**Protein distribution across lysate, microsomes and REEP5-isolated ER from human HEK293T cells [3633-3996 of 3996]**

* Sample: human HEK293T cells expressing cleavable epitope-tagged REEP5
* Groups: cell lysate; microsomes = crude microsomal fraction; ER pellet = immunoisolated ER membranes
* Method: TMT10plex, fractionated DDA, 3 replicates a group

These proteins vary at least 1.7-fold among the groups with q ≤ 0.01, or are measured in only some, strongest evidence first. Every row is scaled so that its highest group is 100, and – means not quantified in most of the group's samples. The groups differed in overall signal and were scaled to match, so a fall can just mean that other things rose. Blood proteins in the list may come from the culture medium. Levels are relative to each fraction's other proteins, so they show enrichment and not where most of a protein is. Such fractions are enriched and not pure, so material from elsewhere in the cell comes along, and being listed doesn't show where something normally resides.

* ETFDH	cell lysate = 100, microsomes = 44, ER pellet = 48
* PTBP1	cell lysate = 100, microsomes = 89, ER pellet = 48
* RIPK2	cell lysate = 100, microsomes = 54, ER pellet = 59
* TAX1BP1	cell lysate = 54, microsomes = 78, ER pellet = 100
* USP53	cell lysate = 100, microsomes = 80, ER pellet = 54
* RMC1	cell lysate = 66, microsomes = 57, ER pellet = 100
* MRPS25	cell lysate = 100, microsomes = 54, ER pellet = 51
* FHIP2A	cell lysate = 80, microsomes = 56, ER pellet = 100
* DBNL	cell lysate = 100, microsomes = 60, ER pellet = 51
* ZNF592	cell lysate = 100, microsomes = 83, ER pellet = 53
* MAPK8IP1	cell lysate = 100, microsomes = 90, ER pellet = 50
* CCDC77	cell lysate = 54, microsomes = 100, ER pellet = 78
* NOP58	cell lysate = 49, microsomes = 100, ER pellet = 49
* MORF4L2	cell lysate = 72, microsomes = 100, ER pellet = 50
* HARS1	cell lysate = 100, microsomes = 66, ER pellet = 57
* TRIM2	cell lysate = 100, microsomes = 74, ER pellet = 51
* KIAA1671	cell lysate = 53, microsomes = 61, ER pellet = 100
* PDLIM5	cell lysate = 100, microsomes = 86, ER pellet = 57
* DEPDC7	cell lysate = 100, microsomes = 58, ER pellet = 55
* BCL9	cell lysate = 45, microsomes = 61, ER pellet = 100
* RMND1	cell lysate = 79, microsomes = 45, ER pellet = 100
* DCTN4	cell lysate = 77, microsomes = 100, ER pellet = 56
* DNMT1	cell lysate = 100, microsomes = 63, ER pellet = 55
* BICRA	cell lysate = 53, microsomes = 73, ER pellet = 100
* CIAO1	cell lysate = 49, microsomes = 100, ER pellet = 77
* MLLT1	cell lysate = 89, microsomes = 56, ER pellet = 100
* SLC20A1	cell lysate = 46, microsomes = 74, ER pellet = 100
* SPAG7	cell lysate = 80, microsomes = 100, ER pellet = 54
* ENGASE	cell lysate = 65, microsomes = 55, ER pellet = 100
* SPECC1L	cell lysate = 100, microsomes = 66, ER pellet = 48
* GTF2A1	cell lysate = 100, microsomes = 63, ER pellet = 53
* SAP18	cell lysate = 83, microsomes = 100, ER pellet = 45
* MARCHF7	cell lysate = 49, microsomes = 79, ER pellet = 100
* MKRN2	cell lysate = 48, microsomes = 66, ER pellet = 100
* MRPS5	cell lysate = 100, microsomes = 46, ER pellet = 70
* TEP1	cell lysate = 95, microsomes = 100, ER pellet = 49
* RPLP2	cell lysate = 45, microsomes = 100, ER pellet = 43
* PPIE	cell lysate = 76, microsomes = 100, ER pellet = 51
* PPP4R3B	cell lysate = 100, microsomes = 60, ER pellet = 56
* FGD6	cell lysate = 100, microsomes = 59, ER pellet = 54
* TJP2	cell lysate = 100, microsomes = 80, ER pellet = 55
* NPEPPS	cell lysate = 100, microsomes = 72, ER pellet = 55
* WDR6	cell lysate = 56, microsomes = 100, ER pellet = 55
* PCF11	cell lysate = 100, microsomes = 62, ER pellet = 55
* TLE4	cell lysate = 100, microsomes = 77, ER pellet = 57
* OGDH	cell lysate = 100, microsomes = 53, ER pellet = 76
* ATP8B2	cell lysate = 50, microsomes = 76, ER pellet = 100
* PPP1CC	cell lysate = 67, microsomes = 100, ER pellet = 53
* PCBP2	cell lysate = 100, microsomes = 80, ER pellet = 49
* TSC22D1	cell lysate = 100, microsomes = 58, ER pellet = 53
* ITPKA	cell lysate = 90, microsomes = 100, ER pellet = 52
* FKBP3	cell lysate = 100, microsomes = 97, ER pellet = 50
* CIBAR1	cell lysate = 54, microsomes = 62, ER pellet = 100
* COG8	cell lysate = 61, microsomes = 48, ER pellet = 100
* IDE	cell lysate = 100, microsomes = 76, ER pellet = 57
* SMAP2	cell lysate = 54, microsomes = 58, ER pellet = 100
* PCCA	cell lysate = 100, microsomes = 49, ER pellet = 69
* TTC39C	cell lysate = 57, microsomes = 55, ER pellet = 100
* DEF6	cell lysate = 57, microsomes = 53, ER pellet = 100
* NAA35	cell lysate = 100, microsomes = 68, ER pellet = 57
* UGDH	cell lysate = 78, microsomes = 55, ER pellet = 100
* FER	cell lysate = 100, microsomes = 48, ER pellet = 53
* PGP	cell lysate = 100, microsomes = 74, ER pellet = 53
* ELAVL1	cell lysate = 46, microsomes = 100, ER pellet = 58
* KIF5C	cell lysate = 100, microsomes = 78, ER pellet = 57
* NSD3	cell lysate = 100, microsomes = 61, ER pellet = 53
* AARSD1	cell lysate = 100, microsomes = 68, ER pellet = 55
* ACP2	cell lysate = 53, microsomes = 88, ER pellet = 100
* GTF2F1	cell lysate = 100, microsomes = 87, ER pellet = 54
* APPL1	cell lysate = 100, microsomes = 64, ER pellet = 55
* AKT2	cell lysate = 100, microsomes = 62, ER pellet = 54
* GCC2	cell lysate = 100, microsomes = 68, ER pellet = 56
* MCMBP	cell lysate = 100, microsomes = 69, ER pellet = 56
* HERC4	cell lysate = 71, microsomes = 56, ER pellet = 100
* MOCS2	cell lysate = 77, microsomes = 51, ER pellet = 100
* DIAPH1	cell lysate = 100, microsomes = 67, ER pellet = 57
* GABARAPL2	cell lysate = 54, microsomes = 67, ER pellet = 100
* MSH6	cell lysate = 100, microsomes = 62, ER pellet = 55
* TBX3	cell lysate = 100, microsomes = 78, ER pellet = 56
* PRIM2	cell lysate = 100, microsomes = 66, ER pellet = 56
* UPF3B	cell lysate = 100, microsomes = 78, ER pellet = 51
* DNAJB1	cell lysate = 100, microsomes = 78, ER pellet = 55
* CLEC16A	cell lysate = 64, microsomes = 100, ER pellet = 52
* AIFM1	cell lysate = 100, microsomes = 50, ER pellet = 49
* MPG	cell lysate = 100, microsomes = 94, ER pellet = 49
* CBR1	cell lysate = 100, microsomes = 84, ER pellet = 55
* CEP170	cell lysate = 100, microsomes = 77, ER pellet = 58
* CEP128	cell lysate = 57, microsomes = 63, ER pellet = 100
* PNO1	cell lysate = 52, microsomes = 64, ER pellet = 100
* ZNF148	cell lysate = 100, microsomes = 74, ER pellet = 52
* IP6K1	cell lysate = 46, microsomes = 95, ER pellet = 100
* RBBP7	cell lysate = 100, microsomes = 85, ER pellet = 54
* FRA10AC1	cell lysate = 66, microsomes = 58, ER pellet = 100
* HNRNPH1	cell lysate = 85, microsomes = 100, ER pellet = 48
* GLCCI1	cell lysate = 100, microsomes = 96, ER pellet = 50
* XPO1	cell lysate = 100, microsomes = 72, ER pellet = 56
* TP53BP2	cell lysate = 100, microsomes = 65, ER pellet = 56
* OBI1	cell lysate = 68, microsomes = 100, ER pellet = 56
* PCGF5	cell lysate = 59, microsomes = 56, ER pellet = 100
* PTPN12	cell lysate = 65, microsomes = 56, ER pellet = 100
* TBCA	cell lysate = 100, microsomes = 81, ER pellet = 57
* PHACTR2	cell lysate = 100, microsomes = 96, ER pellet = 55
* RARS1	cell lysate = 55, microsomes = 76, ER pellet = 100
* MRPL50	cell lysate = 100, microsomes = 63, ER pellet = 53
* ALDH9A1	cell lysate = 100, microsomes = 66, ER pellet = 50
* SUGP1	cell lysate = 96, microsomes = 100, ER pellet = 55
* SMU1	cell lysate = 88, microsomes = 100, ER pellet = 51
* GBA2	cell lysate = 100, microsomes = 53, ER pellet = 62
* PRPF39	cell lysate = 100, microsomes = 65, ER pellet = 56
* GUK1	cell lysate = 100, microsomes = 58, ER pellet = 74
* HEMK2	cell lysate = 100, microsomes = 68, ER pellet = 48
* FBXO22	cell lysate = 64, microsomes = 52, ER pellet = 100
* LSM14B	cell lysate = 78, microsomes = 100, ER pellet = 45
* PALM3	cell lysate = 49, microsomes = 100, ER pellet = 47
* ARHGAP1	cell lysate = 53, microsomes = 100, ER pellet = 69
* PLCD3	cell lysate = 47, microsomes = 100, ER pellet = 54
* DSCC1	cell lysate = 51, microsomes = 60, ER pellet = 100
* TECPR1	cell lysate = 54, microsomes = 92, ER pellet = 100
* EHD4	cell lysate = 100, microsomes = 73, ER pellet = 58
* STARD13	cell lysate = 69, microsomes = 57, ER pellet = 100
* UTP14A	cell lysate = 50, microsomes = 100, ER pellet = 45
* RAB28	cell lysate = 100, microsomes = 69, ER pellet = 57
* EHD1	cell lysate = 100, microsomes = 81, ER pellet = 57
* IRS2	cell lysate = 56, microsomes = 62, ER pellet = 100
* FYCO1	cell lysate = 48, microsomes = 100, ER pellet = 67
* SHMT1	cell lysate = 91, microsomes = 100, ER pellet = 57
* KIF17	cell lysate = 100, microsomes = 56, ER pellet = 67
* ZNF773	cell lysate = 47, microsomes = 100, ER pellet = 81
* PTPN9	cell lysate = 70, microsomes = 57, ER pellet = 100
* PQBP1	cell lysate = 100, microsomes = 89, ER pellet = 54
* ELMO2	cell lysate = 100, microsomes = 75, ER pellet = 55
* SMARCAD1	cell lysate = 100, microsomes = 57, ER pellet = 67
* CCNE2	cell lysate = 59, microsomes = 53, ER pellet = 100
* EIF1	cell lysate = 100, microsomes = 88, ER pellet = 51
* PBRM1	cell lysate = 65, microsomes = 100, ER pellet = 49
* NSUN4	cell lysate = 100, microsomes = 52, ER pellet = 92
* EIF3H	cell lysate = 90, microsomes = 100, ER pellet = 57
* AHNAK	cell lysate = 89, microsomes = 100, ER pellet = 54
* CUL1	cell lysate = 59, microsomes = 57, ER pellet = 100
* MTHFS	cell lysate = 72, microsomes = 53, ER pellet = 100
* RMND5B	cell lysate = 54, microsomes = 70, ER pellet = 100
* AKT1S1	cell lysate = 100, microsomes = 51, ER pellet = 62
* SNRNP200	cell lysate = 62, microsomes = 100, ER pellet = 54
* METAP2	cell lysate = 100, microsomes = 89, ER pellet = 53
* WDR46	cell lysate = 51, microsomes = 100, ER pellet = 94
* HSPBAP1	cell lysate = 100, microsomes = 89, ER pellet = 56
* CTNNBL1	cell lysate = 100, microsomes = 75, ER pellet = 55
* JADE3	cell lysate = 61, microsomes = 53, ER pellet = 100
* DLGAP5	cell lysate = 100, microsomes = 73, ER pellet = 56
* RPS6KA2	cell lysate = 98, microsomes = 100, ER pellet = 57
* RAP1GDS1	cell lysate = 100, microsomes = 78, ER pellet = 57
* GNA13	cell lysate = 46, microsomes = 100, ER pellet = 60
* ANXA2	cell lysate = 90, microsomes = 100, ER pellet = 53
* ATG2A	cell lysate = 100, microsomes = 56, ER pellet = 62
* OTUB1	cell lysate = 100, microsomes = 56, ER pellet = 57
* NR3C1	cell lysate = 52, microsomes = 71, ER pellet = 100
* MAGED1	cell lysate = 55, microsomes = 100, ER pellet = 60
* USP28	cell lysate = 100, microsomes = 57, ER pellet = 55
* EP400	cell lysate = 81, microsomes = 100, ER pellet = 56
* CWC27	cell lysate = 100, microsomes = 83, ER pellet = 57
* CDK5	cell lysate = 100, microsomes = 75, ER pellet = 57
* SFXN4	cell lysate = 51, microsomes = 49, ER pellet = 100
* RUFY1	cell lysate = 100, microsomes = 80, ER pellet = 56
* CTPS1	cell lysate = 100, microsomes = 65, ER pellet = 58
* CNTROB	cell lysate = 56, microsomes = 60, ER pellet = 100
* PUM2	cell lysate = 51, microsomes = 100, ER pellet = 81
* ANP32E	cell lysate = 100, microsomes = 53, ER pellet = 56
* PDK3	cell lysate = 96, microsomes = 55, ER pellet = 100
* ARAP1	cell lysate = 100, microsomes = 50, ER pellet = 74
* C9orf78	cell lysate = 98, microsomes = 100, ER pellet = 55
* SIPA1	cell lysate = 100, microsomes = 73, ER pellet = 56
* SCO2	cell lysate = 100, microsomes = 52, ER pellet = 53
* FBXL12	cell lysate = 57, microsomes = 54, ER pellet = 100
* FIBP	cell lysate = 99, microsomes = 100, ER pellet = 57
* SECISBP2	cell lysate = 100, microsomes = 83, ER pellet = 53
* COL14A1	cell lysate = 60, microsomes = 56, ER pellet = 100
* NAT1	cell lysate = 100, microsomes = 65, ER pellet = 57
* UTP15	cell lysate = 51, microsomes = 97, ER pellet = 100
* DEPDC1	cell lysate = 52, microsomes = 87, ER pellet = 100
* RBBP6	cell lysate = 100, microsomes = 78, ER pellet = 56
* NOB1	cell lysate = 55, microsomes = 60, ER pellet = 100
* EXD2	cell lysate = 66, microsomes = 51, ER pellet = 100
* TARS1	cell lysate = 100, microsomes = 70, ER pellet = 58
* FAM120A	cell lysate = 53, microsomes = 100, ER pellet = 53
* DHX16	cell lysate = 61, microsomes = 56, ER pellet = 100
* BOD1L1	cell lysate = 74, microsomes = 57, ER pellet = 100
* PYCR2	cell lysate = 100, microsomes = 53, ER pellet = 74
* RIOX2	cell lysate = 64, microsomes = 100, ER pellet = 49
* PHLPP1	cell lysate = 54, microsomes = 67, ER pellet = 100
* NDUFV2	cell lysate = 100, microsomes = 47, ER pellet = 72
* SRP68	cell lysate = 100, microsomes = 94, ER pellet = 53
* GSPT1	cell lysate = 100, microsomes = 94, ER pellet = 55
* NUMA1	cell lysate = 77, microsomes = 100, ER pellet = 53
* ANKRD26	cell lysate = 100, microsomes = 89, ER pellet = 57
* ARRB1	cell lysate = 50, microsomes = 58, ER pellet = 100
* RNF138	cell lysate = 100, microsomes = 92, ER pellet = 56
* DIS3	cell lysate = 100, microsomes = 68, ER pellet = 57
* PARL	cell lysate = 100, microsomes = 52, ER pellet = 74
* CRACD	cell lysate = 69, microsomes = 100, ER pellet = 50
* SPATS2L	cell lysate = 64, microsomes = 100, ER pellet = 51
* NSRP1	cell lysate = 100, microsomes = 82, ER pellet = 56
* BAZ1B	cell lysate = 65, microsomes = 100, ER pellet = 54
* OTUD5	cell lysate = 100, microsomes = 53, ER pellet = 58
* RO60	cell lysate = 100, microsomes = 92, ER pellet = 54
* DENR	cell lysate = 100, microsomes = 84, ER pellet = 57
* RBM22	cell lysate = 65, microsomes = 100, ER pellet = 51
* PDCD10	cell lysate = 100, microsomes = 72, ER pellet = 57
* CORO7	cell lysate = 100, microsomes = 64, ER pellet = 54
* MLST8	cell lysate = 72, microsomes = 100, ER pellet = 56
* DNAJC8	cell lysate = 56, microsomes = 67, ER pellet = 100
* PACS1	cell lysate = 100, microsomes = 89, ER pellet = 49
* TDP2	cell lysate = 100, microsomes = 82, ER pellet = 51
* SURF1	cell lysate = 100, microsomes = 67, ER pellet = 52
* MYH10	cell lysate = 100, microsomes = 78, ER pellet = 55
* HEATR1	cell lysate = 71, microsomes = 100, ER pellet = 53
* MRPL55	cell lysate = 48, microsomes = 49, ER pellet = 100
* ZSCAN25	cell lysate = 53, microsomes = 100, ER pellet = 53
* SEC23IP	cell lysate = 56, microsomes = 78, ER pellet = 100
* ATP1B1	cell lysate = 49, microsomes = 93, ER pellet = 100
* DDA1	cell lysate = 100, microsomes = 82, ER pellet = 50
* ATP5IF1	cell lysate = 88, microsomes = 100, ER pellet = 50
* JUP	cell lysate = 50, microsomes = 82, ER pellet = 100
* PIK3CA	cell lysate = 52, microsomes = 72, ER pellet = 100
* MKI67	cell lysate = 100, microsomes = 90, ER pellet = 55
* OPTN	cell lysate = 100, microsomes = 52, ER pellet = 59
* ZNF611	cell lysate = 50, microsomes = 60, ER pellet = 100
* PANK3	cell lysate = 100, microsomes = 53, ER pellet = 51
* TSR1	cell lysate = 91, microsomes = 100, ER pellet = 57
* ZBTB24	cell lysate = 54, microsomes = 100, ER pellet = 79
* YEATS4	cell lysate = 100, microsomes = 89, ER pellet = 53
* MNAT1	cell lysate = 100, microsomes = 64, ER pellet = 55
* RCL1	cell lysate = 52, microsomes = 100, ER pellet = 53
* MYO6	cell lysate = 54, microsomes = 100, ER pellet = 50
* PPP6R1	cell lysate = 100, microsomes = 68, ER pellet = 56
* GK	cell lysate = 100, microsomes = 52, ER pellet = 49
* WDR91	cell lysate = 83, microsomes = 100, ER pellet = 52
* FLNC	cell lysate = 100, microsomes = 56, ER pellet = 60
* USP5	cell lysate = 100, microsomes = 86, ER pellet = 57
* ATP11C	cell lysate = 56, microsomes = 91, ER pellet = 100
* TTC4	cell lysate = 100, microsomes = 74, ER pellet = 56
* OSTF1	cell lysate = 100, microsomes = 95, ER pellet = 57
* AKR1A1	cell lysate = 51, microsomes = 100, ER pellet = 52
* PPHLN1	cell lysate = 54, microsomes = 100, ER pellet = 55
* BRCC3	cell lysate = 100, microsomes = 56, ER pellet = 54
* ISYNA1	cell lysate = 75, microsomes = 57, ER pellet = 100
* WDR55	cell lysate = 54, microsomes = 79, ER pellet = 100
* HASPIN	cell lysate = 53, microsomes = 100, ER pellet = 99
* PHF3	cell lysate = 86, microsomes = 58, ER pellet = 100
* MAPRE2	cell lysate = 100, microsomes = 67, ER pellet = 54
* RPA1	cell lysate = 100, microsomes = 98, ER pellet = 56
* PHF5A	cell lysate = 53, microsomes = 100, ER pellet = 59
* ADI1	cell lysate = 100, microsomes = 72, ER pellet = 57
* DTNA	cell lysate = 75, microsomes = 100, ER pellet = 52
* CCZ1B	cell lysate = 66, microsomes = 58, ER pellet = 100
* ARHGAP18	cell lysate = 83, microsomes = 58, ER pellet = 100
* MYO9B	cell lysate = 100, microsomes = 82, ER pellet = 57
* EML1	cell lysate = 100, microsomes = 78, ER pellet = 57
* PLRG1	cell lysate = 58, microsomes = 100, ER pellet = 55
* STAT3	cell lysate = 100, microsomes = 75, ER pellet = 54
* FNTA	cell lysate = 100, microsomes = 59, ER pellet = 50
* SARS1	cell lysate = 100, microsomes = 66, ER pellet = 55
* BCLAF3	cell lysate = 54, microsomes = 75, ER pellet = 100
* LCOR	cell lysate = 56, microsomes = 100, ER pellet = 52
* CEP112	cell lysate = 80, microsomes = 55, ER pellet = 100
* TBCC	cell lysate = 100, microsomes = 51, ER pellet = 69
* UPP1	cell lysate = 100, microsomes = 76, ER pellet = 55
* TNRC6B	cell lysate = 100, microsomes = 80, ER pellet = 56
* PGAM1	cell lysate = 100, microsomes = 69, ER pellet = 57
* GPATCH1	cell lysate = 57, microsomes = 100, ER pellet = 64
* BUD31	cell lysate = 52, microsomes = 100, ER pellet = 69
* PI4KB	cell lysate = 100, microsomes = 68, ER pellet = 50
* USP6NL	cell lysate = 96, microsomes = 100, ER pellet = 58
* CPT2	cell lysate = 100, microsomes = 56, ER pellet = 73
* FARP2	cell lysate = 100, microsomes = 96, ER pellet = 57
* TELO2	cell lysate = 100, microsomes = 62, ER pellet = 57
* SIRT1	cell lysate = 100, microsomes = 58, ER pellet = 70
* CSDE1	cell lysate = 100, microsomes = 95, ER pellet = 56
* PCIF1	cell lysate = 68, microsomes = 55, ER pellet = 100
* PURA	cell lysate = 55, microsomes = 100, ER pellet = 98
* DUSP23	cell lysate = 100, microsomes = 57, ER pellet = 70
* ZBTB8OS	cell lysate = 100, microsomes = 53, ER pellet = 52
* DCTN3	cell lysate = 94, microsomes = 100, ER pellet = 56
* ZKSCAN1	cell lysate = 53, microsomes = 100, ER pellet = 67
* CYTH1	cell lysate = 100, microsomes = 87, ER pellet = 56
* POLG	cell lysate = 92, microsomes = 56, ER pellet = 100
* PJA2	cell lysate = 100, microsomes = 89, ER pellet = 54
* RTRAF	cell lysate = 55, microsomes = 54, ER pellet = 100
* SHC1	cell lysate = 100, microsomes = 80, ER pellet = 56
* IRF3	cell lysate = 100, microsomes = 56, ER pellet = 90
* NOLC1	cell lysate = 100, microsomes = 54, ER pellet = 52
* NSFL1C	cell lysate = 100, microsomes = 54, ER pellet = 88
* DFFA	cell lysate = 100, microsomes = 78, ER pellet = 53
* SNRPA1	cell lysate = 56, microsomes = 100, ER pellet = 60
* ANKS1A	cell lysate = 75, microsomes = 56, ER pellet = 100
* DYNC2I1	cell lysate = 58, microsomes = 58, ER pellet = 100
* NHSL3	cell lysate = 53, microsomes = 85, ER pellet = 100
* TNKS	cell lysate = 54, microsomes = 75, ER pellet = 100
* SPATA20	cell lysate = 57, microsomes = 69, ER pellet = 100
* DAP3	cell lysate = 100, microsomes = 54, ER pellet = 86
* EIF6	cell lysate = 55, microsomes = 100, ER pellet = 56
* MRPL39	cell lysate = 100, microsomes = 60, ER pellet = 55
* SKIC8	cell lysate = 100, microsomes = 91, ER pellet = 55
* FLOT1	cell lysate = 58, microsomes = 100, ER pellet = 85
* CDK2	cell lysate = 100, microsomes = 76, ER pellet = 57
* OGFOD1	cell lysate = 100, microsomes = 75, ER pellet = 54
* ZFYVE9	cell lysate = 99, microsomes = 100, ER pellet = 54
* SERAC1	cell lysate = 72, microsomes = 53, ER pellet = 100
* TENT4A	cell lysate = 56, microsomes = 100, ER pellet = 82
* GOLPH3	cell lysate = 57, microsomes = 100, ER pellet = 67
* SLC25A12	cell lysate = 100, microsomes = 53, ER pellet = 77
* MAP3K21	cell lysate = 60, microsomes = 57, ER pellet = 100
* EGLN1	cell lysate = 56, microsomes = 100, ER pellet = 61
* CEP131	cell lysate = 69, microsomes = 100, ER pellet = 56
* CTNNAL1	cell lysate = 88, microsomes = 100, ER pellet = 54
* IKBKG	cell lysate = 100, microsomes = 67, ER pellet = 54
* PHF20	cell lysate = 78, microsomes = 56, ER pellet = 100
* EMG1	cell lysate = 83, microsomes = 100, ER pellet = 54
* VPS8	cell lysate = 100, microsomes = 77, ER pellet = 52
* RNF2	cell lysate = 100, microsomes = 84, ER pellet = 56
* NUP54	cell lysate = 64, microsomes = 56, ER pellet = 100
* ZNF658	cell lysate = 57, microsomes = 73, ER pellet = 100
* SHOC2	cell lysate = 66, microsomes = 57, ER pellet = 100
* FXR1	cell lysate = 100, microsomes = 99, ER pellet = 56
* PITPNA	cell lysate = 100, microsomes = 70, ER pellet = 57
* MED1	cell lysate = 56, microsomes = 68, ER pellet = 100
* GPRIN1	cell lysate = 59, microsomes = 100, ER pellet = 55
* TMEM192	cell lysate = 56, microsomes = 100, ER pellet = 54
* INO80D	cell lysate = 55, microsomes = 100, ER pellet = 68
* LARP4B	cell lysate = 56, microsomes = 100, ER pellet = 56
* MRPS35	cell lysate = 100, microsomes = 55, ER pellet = 73
* CMAS	cell lysate = 67, microsomes = 100, ER pellet = 57
* PMS1	cell lysate = 55, microsomes = 54, ER pellet = 100
* STK38L	cell lysate = 100, microsomes = 58, ER pellet = 57
* MRPL11	cell lysate = 100, microsomes = 56, ER pellet = 81
* CTNNB1	cell lysate = 54, microsomes = 75, ER pellet = 100
* DISC1	cell lysate = 57, microsomes = 70, ER pellet = 100
* PIH1D1	cell lysate = 100, microsomes = 79, ER pellet = 56
* SUPT6H	cell lysate = 100, microsomes = 65, ER pellet = 56
* PANK2	cell lysate = 100, microsomes = 57, ER pellet = 59
* PNPLA8	cell lysate = 83, microsomes = 54, ER pellet = 100
* GALM	cell lysate = 100, microsomes = 63, ER pellet = 56
* PRKAB1	cell lysate = 55, microsomes = 57, ER pellet = 100
* PTGES2	cell lysate = 100, microsomes = 57, ER pellet = 60
* TSEN34	cell lysate = 100, microsomes = 60, ER pellet = 57
* IGBP1	cell lysate = 92, microsomes = 100, ER pellet = 56
* SNAPC1	cell lysate = 100, microsomes = 71, ER pellet = 58
* RPS27	cell lysate = 56, microsomes = 100, ER pellet = 77
* NDUFV1	cell lysate = 100, microsomes = 56, ER pellet = 83
* CSTB	cell lysate = 100, microsomes = 59, ER pellet = 57
* SNW1	cell lysate = 63, microsomes = 100, ER pellet = 58
* ABCB10	cell lysate = 100, microsomes = 57, ER pellet = 97
* SMAD5	cell lysate = 100, microsomes = 64, ER pellet = 57
* DET1	cell lysate = 62, microsomes = 57, ER pellet = 100
* RPS27L	cell lysate = 56, microsomes = 100, ER pellet = 84
* PHIP	cell lysate = 100, microsomes = 62, ER pellet = 55
* RNF168	cell lysate = 100, microsomes = 88, ER pellet = 56
* SNAP23	cell lysate = 56, microsomes = 100, ER pellet = 55
* KMT2A	cell lysate = 63, microsomes = 100, ER pellet = 56
* PRR14L	cell lysate = 100, microsomes = 85, ER pellet = 57
* BTBD9	cell lysate = 57, microsomes = 100, ER pellet = 87
* PDAP1	cell lysate = 57, microsomes = 100, ER pellet = 74
* GOLGA1	cell lysate = 76, microsomes = 100, ER pellet = 57
* COX4I1	cell lysate = 96, microsomes = 57, ER pellet = 100
* KMT2B	cell lysate = 71, microsomes = 100, ER pellet = 57